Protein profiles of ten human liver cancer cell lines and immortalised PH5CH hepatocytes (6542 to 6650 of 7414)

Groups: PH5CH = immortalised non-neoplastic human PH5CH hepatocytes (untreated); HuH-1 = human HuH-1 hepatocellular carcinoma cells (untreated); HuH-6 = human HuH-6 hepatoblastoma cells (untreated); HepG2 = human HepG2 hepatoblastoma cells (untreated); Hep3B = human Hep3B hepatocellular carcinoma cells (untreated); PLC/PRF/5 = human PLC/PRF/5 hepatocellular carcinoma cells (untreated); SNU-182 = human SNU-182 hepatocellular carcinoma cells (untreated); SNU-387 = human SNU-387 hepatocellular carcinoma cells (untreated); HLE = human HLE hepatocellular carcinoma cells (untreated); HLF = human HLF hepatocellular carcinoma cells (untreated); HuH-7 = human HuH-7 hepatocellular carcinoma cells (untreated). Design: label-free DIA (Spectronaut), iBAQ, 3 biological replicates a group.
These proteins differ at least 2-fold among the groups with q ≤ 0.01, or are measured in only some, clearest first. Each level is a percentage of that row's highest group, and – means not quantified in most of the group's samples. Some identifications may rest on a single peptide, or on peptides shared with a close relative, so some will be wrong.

| Symbol | Description | PH5CH | HuH-1 | HuH-6 | HepG2 | Hep3B | PLC/PRF/5 | SNU-182 | SNU-387 | HLE | HLF | HuH-7 |
| --- | --- | --- | --- | --- | --- | --- | --- | --- | --- | --- | --- | --- |
| FAIM | Fas apoptotic inhibitory molecule 1 | 68 | 47 | 100 | 58 | 35 | 69 | 90 | – | – | 39 | 59 |
| B4GALT5 | Beta-1,4-galactosyltransferase 5 | 59 | 99 | 80 | 35 | 24 | 51 | 92 | 100 | 98 | 94 | – |
| INTS14 | Integrator complex subunit 14 | 91 | 92 | 96 | 94 | 94 | 100 | 55 | 43 | 60 | 49 | 83 |
| SP6 | Transcription factor Sp6 | 38 | – | 100 | – | – | – | 26 | – | – | – | – |
| ZFPL1 | Zinc finger protein-like 1 | 65 | 64 | 55 | 52 | 67 | 46 | 46 | 100 | 50 | 46 | 40 |
| PANX1 | Pannexin-1 | 18 | 51 | 78 | 41 | 15 | 86 | 23 | 26 | 64 | 100 | 34 |
| EPB41L3 | Band 4.1-like protein 3 | 27 | 44 | 28 | 50 | 76 | 79 | 81 | 100 | 33 | 84 | 86 |
| PGGT1B | Geranylgeranyl transferase type-1 subunit beta | 45 | 65 | 45 | 69 | 100 | 92 | 73 | 55 | 59 | 45 | 78 |
| GNPAT | Dihydroxyacetone phosphate acyltransferase | 34 | 100 | 23 | 22 | 48 | 54 | 30 | 30 | 45 | 38 | 52 |
| ZEB1 | Zinc finger E-box-binding homeobox 1 | 24 | 52 | – | 41 | – | 28 | 36 | 100 | 65 | 41 | 54 |
| PRKAA2 | 5'-AMP-activated protein kinase catalytic subunit alpha-2 | 34 | 48 | 100 | 37 | 37 | 70 | 62 | 37 | 46 | 65 | 44 |
| TOX4 | TOX high mobility group box family member 4 | 73 | 100 | 35 | 49 | 53 | 48 | 54 | 42 | 75 | 88 | 62 |
| SMPD4 | Sphingomyelin phosphodiesterase 4 | 63 | 56 | 84 | 100 | 79 | 66 | 76 | 55 | 51 | 47 | 81 |
| MRTFB | Myocardin-related transcription factor B | 100 | 51 | 58 | 79 | 70 | 46 | 55 | 54 | 65 | 75 | 47 |
| CXXC1 | CXXC-type zinc finger protein 1 | 74 | 51 | 56 | 95 | 100 | 56 | 72 | 40 | 71 | 63 | 54 |
| TRAPPC2L | Trafficking protein particle complex subunit 2-like protein | 100 | 84 | 69 | 94 | 42 | 63 | 82 | 54 | 65 | 95 | 51 |
| ELOC | Elongin-C | 97 | 41 | 41 | 36 | 55 | 60 | 67 | 87 | 100 | 62 | 53 |
| MAML1 | Mastermind-like protein 1 | 100 | 29 | 66 | 26 | 32 | 31 | 65 | 23 | 35 | 24 | 59 |
| PMM1 | Phosphomannomutase 1 | 40 | 43 | 62 | 85 | 40 | 100 | 40 | 52 | 43 | 54 | 60 |
| USF1 | Upstream stimulatory factor 1 | 60 | 92 | 41 | 36 | 100 | 48 | 51 | 25 | 38 | 34 | 56 |
| CLINT1 | Clathrin interactor 1 | 52 | 51 | 48 | 47 | 49 | 80 | 73 | 100 | 62 | 59 | 70 |
| NDUFB6 | NADH dehydrogenase [ubiquinone] 1 beta subcomplex subunit 6 | 30 | 78 | 51 | 100 | 65 | 68 | 76 | 51 | 39 | 37 | 66 |
| HLTF | Helicase-like transcription factor | 94 | 65 | 78 | 51 | 32 | 47 | 53 | 100 | 73 | 82 | 70 |
| MUC19 | Mucin-19 | 26 | 63 | 67 | 54 | 41 | 100 | 27 | 79 | 37 | 44 | 62 |
| CRNKL1 | Crooked neck-like protein 1 | 63 | 74 | 97 | 100 | 64 | 40 | 53 | 53 | 52 | 78 | 70 |
| TAF15 | TATA-binding protein-associated factor 2N | 45 | 100 | 94 | 74 | 100 | 70 | 52 | 37 | 86 | 85 | 58 |
| LTV1 | Protein LTV1 homolog | 53 | 65 | 58 | 79 | 31 | 63 | 65 | 40 | 71 | 100 | 58 |
| SPCS1 | Signal peptidase complex subunit 1 | 44 | 43 | 66 | 65 | 61 | 100 | 32 | 55 | 67 | 67 | 67 |
| PRR14 | Proline-rich protein 14 | 54 | 35 | 25 | 71 | 58 | 36 | – | 100 | 39 | 63 | 30 |
| CHCHD3 | MICOS complex subunit MIC19 | 63 | 67 | 59 | 53 | 58 | 84 | 62 | 100 | 46 | 38 | 48 |
| WDR35 | WD repeat-containing protein 35 | 53 | – | – | 31 | 32 | 35 | 100 | 41 | 98 | 96 | 30 |
| COPE | Coatomer subunit epsilon | 49 | 70 | 76 | 74 | 79 | 100 | 77 | 77 | 50 | 48 | 86 |
| RBM41 | RNA-binding protein 41 | 42 | 41 | 57 | 100 | 28 | 50 | 31 | 26 | 56 | 58 | 26 |
| ATP8B1 | Phospholipid-transporting ATPase IC | 22 | 24 | – | 29 | 19 | 43 | – | 29 | 62 | 100 | – |
| HSF1 | Heat shock factor protein 1 | 85 | 42 | 54 | 49 | 42 | 31 | 100 | 53 | 61 | 36 | 55 |
| IPMK | Inositol polyphosphate multikinase | 64 | 79 | – | 27 | 18 | 61 | – | 28 | 68 | 78 | 100 |
| ELL | RNA polymerase II elongation factor ELL | 100 | 40 | 93 | 49 | 79 | 45 | 74 | 80 | 56 | 54 | 88 |
| MMP24OS | Protein MMP24OS | 100 | 74 | – | – | – | 66 | 15 | 67 | 97 | 74 | 38 |
| DNAJC30 | DnaJ homolog subfamily C member 30, mitochondrial | 52 | 100 | 45 | 54 | 65 | 37 | 18 | 31 | 52 | 45 | 37 |
| NDUFB11 | NADH dehydrogenase [ubiquinone] 1 beta subcomplex subunit 11, mitochondrial | 71 | 56 | 22 | 40 | 85 | 38 | 59 | 100 | 54 | 22 | 62 |
| XPA | DNA repair protein complementing XP-A cells | 19 | 60 | 29 | 45 | 16 | 34 | 21 | 100 | 58 | 36 | 30 |
| DPY30 | Protein dpy-30 homolog | 52 | 27 | – | – | – | – | – | 94 | 66 | 100 | – |
| ZNF124 | Zinc finger protein 124 | 32 | 19 | – | – | 65 | – | – | – | – | – | 100 |
| MOB1A | MOB kinase activator 1A | 71 | 53 | 50 | 42 | 46 | 44 | 78 | 100 | 62 | 53 | 56 |
| KPNA5 | Importin subunit alpha-6 | 53 | 58 | 66 | 53 | 46 | 50 | 78 | 69 | 99 | 100 | 41 |
| PRP4K | Serine/threonine-protein kinase PRP4 homolog | 58 | 70 | 48 | 97 | 100 | 79 | 50 | 49 | 58 | 75 | 52 |
| ST13 | Hsc70-interacting protein | 68 | 42 | 75 | 59 | 100 | 49 | 44 | 76 | 54 | 33 | 79 |
| TNRC18 | Trinucleotide repeat-containing gene 18 protein | 43 | 94 | 100 | 33 | 35 | 38 | – | – | 17 | 17 | 62 |
| CMTR1 | Cap-specific mRNA (nucleoside-2'-O-)-methyltransferase 1 | 57 | 53 | 48 | 100 | 71 | 55 | 56 | 52 | 70 | 63 | 51 |
| RAN | GTP-binding nuclear protein Ran | 45 | 100 | 65 | 57 | 63 | 70 | 67 | 48 | 49 | 82 | 40 |
| CHD9 | Chromodomain-helicase-DNA-binding protein 9 | 23 | 46 | – | 30 | – | 17 | – | 32 | 100 | 60 | 18 |
| RING1 | E3 ubiquitin-protein ligase RING1 | 50 | 66 | 40 | 64 | 59 | 37 | 33 | 41 | 100 | 91 | 51 |
| STAT3 | Signal transducer and activator of transcription 3 | 66 | 63 | 54 | 100 | 69 | 78 | 81 | 93 | 55 | 76 | 45 |
| ZNF24 | Zinc finger protein 24 | 94 | 67 | 40 | 92 | 74 | 37 | 81 | 70 | 70 | 100 | 95 |
| CEP350 | Centrosome-associated protein 350 | 100 | 49 | 66 | 35 | 94 | 55 | 30 | 51 | 46 | 44 | 63 |
| ATP6V0C | V-type proton ATPase 16 kDa proteolipid subunit c | 100 | 80 | 33 | 57 | 60 | 68 | 72 | 93 | 82 | 88 | 55 |
| AAR2 | Protein AAR2 homolog | 82 | 100 | 98 | 83 | 70 | 50 | 57 | 74 | 98 | 99 | 68 |
| NANP | N-acylneuraminate-9-phosphatase | 38 | 31 | 55 | 100 | 34 | 32 | 25 | 20 | 49 | 53 | 28 |
| VPS18 | Vacuolar protein sorting-associated protein 18 homolog | 66 | 55 | 64 | 61 | 73 | 83 | 100 | 55 | 69 | 66 | 48 |
| ANKHD1 | Ankyrin repeat and KH domain-containing protein 1 | 67 | 100 | 44 | 80 | 58 | 41 | 90 | 70 | 86 | 100 | 50 |
| JPT2 | Jupiter microtubule associated homolog 2 | 100 | 52 | 51 | 48 | 60 | 44 | 40 | 50 | 96 | 100 | 46 |
| FAM98B | Protein FAM98B | 74 | 100 | 46 | 75 | 95 | 67 | 76 | 83 | 65 | 64 | 68 |
| AKAP8 | A-kinase anchor protein 8 | 82 | 80 | 87 | 65 | 98 | 93 | 47 | 46 | 59 | 53 | 100 |
| ELOVL5 | Very long chain fatty acid elongase 5 | 60 | 50 | 44 | 37 | 43 | 70 | 40 | 58 | 100 | 63 | 33 |
| JAKMIP2 | Janus kinase and microtubule-interacting protein 2 | – | 40 | 67 | 42 | 100 | – | – | – | – | – | 38 |
| CERCAM | Inactive glycosyltransferase 25 family member 3 | – | – | – | – | – | 35 | 100 | – | – | 36 | 16 |
| MCUR1 | Mitochondrial calcium uniporter regulator 1 | 72 | 29 | 100 | 91 | 35 | 99 | 67 | 69 | 65 | 53 | 42 |
| MPZL1 | Myelin protein zero-like protein 1 | 43 | 63 | 46 | 55 | 72 | 95 | 41 | 100 | 42 | 44 | 52 |
| SDHC | Succinate dehydrogenase cytochrome b560 subunit, mitochondrial | 38 | 53 | 32 | 80 | 24 | 100 | 67 | – | – | 83 | 33 |
| LARP7 | La-related protein 7 | 99 | 72 | 48 | 100 | 91 | 80 | 67 | 69 | 65 | 74 | 73 |
| CCDC167 | Coiled-coil domain-containing protein 167 | 55 | 46 | 40 | 44 | 74 | 66 | 32 | 34 | 67 | 36 | 100 |
| SUMO3 | Small ubiquitin-related modifier 3 | 93 | 46 | 42 | 44 | 99 | 39 | 86 | 100 | 75 | 56 | 93 |
| TM9SF3 | Transmembrane 9 superfamily member 3 | 59 | 82 | 51 | 68 | 49 | 46 | 78 | 100 | 61 | 70 | 51 |
| ORAI1 | Calcium release-activated calcium channel protein 1 | 69 | 93 | 25 | 34 | – | 37 | – | – | 76 | 100 | – |
| LIN9 | Protein lin-9 homolog | 64 | 81 | 46 | 26 | 60 | 39 | 70 | 57 | 99 | 100 | 72 |
| CHCHD10 | Coiled-coil-helix-coiled-coil-helix domain-containing protein 10, mitochondrial | – | 55 | 60 | 40 | – | 100 | – | – | – | – | 13 |
| OSBPL11 | Oxysterol-binding protein-related protein 11 | 72 | 67 | 85 | 46 | 91 | 58 | 69 | 49 | 68 | 75 | 100 |
| RBM17 | Splicing factor 45 | 96 | 86 | 100 | 90 | 91 | 71 | 48 | 86 | 66 | 70 | 78 |
| BCL2L2 | Bcl-2-like protein 2 | 50 | 100 | 58 | 100 | 36 | 84 | 58 | 87 | 59 | 77 | 29 |
| KIF4B | Chromosome-associated kinesin KIF4B | 50 | 23 | 100 | – | – | – | – | – | – | 87 | – |
| TMEM242 | Transmembrane protein 242 | 21 | 30 | 26 | 100 | 27 | 30 | 87 | – | – | 28 | 38 |
| GTF2A2 | Transcription initiation factor IIA subunit 2 | 100 | 38 | 44 | 49 | 41 | 51 | 51 | 71 | 64 | 62 | 48 |
| C1orf52 | UPF0690 protein C1orf52 | 100 | 57 | 55 | 39 | 55 | 32 | 87 | 49 | 68 | 27 | 56 |
| IARS2 | Isoleucine--tRNA ligase, mitochondrial | 49 | 75 | 62 | 97 | 74 | 100 | 84 | 68 | 40 | 63 | 67 |
| UBR3 | E3 ubiquitin-protein ligase UBR3 | 55 | 69 | 44 | 77 | 40 | 56 | 36 | 75 | 41 | 26 | 100 |
| F10 | Coagulation factor X | 37 | – | 35 | 77 | 74 | 81 | – | 60 | – | – | 100 |
| INTS10 | Integrator complex subunit 10 | 100 | 41 | 80 | 79 | 71 | 62 | 84 | 97 | 62 | 70 | 56 |
| NCKAP1 | Nck-associated protein 1 | 67 | 83 | 72 | 65 | 49 | 86 | 62 | 90 | 90 | 100 | 64 |
| MICOS13 | MICOS complex subunit MIC13 | 34 | 100 | 67 | 51 | 66 | 92 | 97 | 68 | 42 | 46 | 72 |
| DIS3L | DIS3-like exonuclease 1 | 61 | 52 | 52 | 64 | 100 | 74 | 16 | 51 | 56 | 80 | 76 |
| FAM241A | Uncharacterized protein FAM241A | 27 | 100 | 57 | 71 | 44 | 62 | 28 | 87 | 63 | – | 52 |
| SLU7 | Pre-mRNA-splicing factor SLU7 | 100 | 84 | 82 | 76 | 86 | 41 | 94 | 99 | 75 | 60 | 84 |
| DYNLT2B | Dynein light chain Tctex-type protein 2B | 100 | 18 | 90 | – | 31 | 62 | 99 | 74 | 75 | 97 | 57 |
| SOS1 | Son of sevenless homolog 1 | 59 | 58 | 66 | 100 | 60 | 83 | 93 | 81 | 56 | 62 | 41 |
| BRK1 | Protein BRICK1 | 51 | 33 | 20 | 24 | 27 | 23 | 29 | 66 | 100 | 42 | 60 |
| WDR6 | tRNA (34-2'-O)-methyltransferase regulator WDR6 | 73 | 51 | 45 | 88 | 61 | 87 | 100 | 29 | 74 | 72 | 56 |
| VMP1 | Vacuole membrane protein 1 | 43 | 83 | 46 | 75 | 49 | 100 | 42 | 41 | 44 | 56 | 53 |
| MRGBP | MRG/MORF4L-binding protein | 85 | 100 | 66 | 61 | 43 | 39 | 32 | 37 | 67 | 71 | 59 |
| EXTL3 | Exostosin-like 3 | 38 | – | 100 | 23 | 46 | 72 | 18 | – | 52 | 27 | 49 |
| OBI1 | ORC ubiquitin ligase 1 | 86 | 32 | 100 | 47 | 34 | 94 | 23 | 31 | 15 | 57 | 88 |
| CUL2 | Cullin-2 | 100 | 90 | 80 | 57 | 39 | 71 | 68 | 70 | 70 | 98 | 68 |
| SLC38A3 | Sodium-coupled neutral amino acid transporter 3 | – | – | 27 | 100 | 28 | – | – | – | – | – | 44 |
| RBM4 | RNA-binding protein 4 | 55 | 55 | 51 | 49 | 100 | 41 | 65 | 41 | 66 | 50 | 58 |
| BRCC3 | Lys-63-specific deubiquitinase BRCC36 | 78 | 75 | 81 | 68 | 47 | 100 | 53 | 94 | 100 | 89 | 58 |
| TRAPPC4 | Trafficking protein particle complex subunit 4 | 46 | 76 | 52 | 100 | 59 | 82 | 63 | 66 | 64 | 80 | 40 |
| RNF2 | E3 ubiquitin-protein ligase RING2 | 71 | 52 | 82 | 73 | 72 | 65 | 71 | 48 | 96 | 100 | 70 |
| GSS | Glutathione synthetase | 55 | 71 | 56 | 94 | 59 | 100 | 50 | 55 | 50 | 69 | 84 |
| MRPS26 | Small ribosomal subunit protein mS26 | 100 | 70 | 88 | 100 | 48 | 57 | 58 | 52 | 83 | 55 | 49 |
| TFEB | Transcription factor EB | 14 | – | – | 40 | 100 | – | – | 97 | 39 | 31 | – |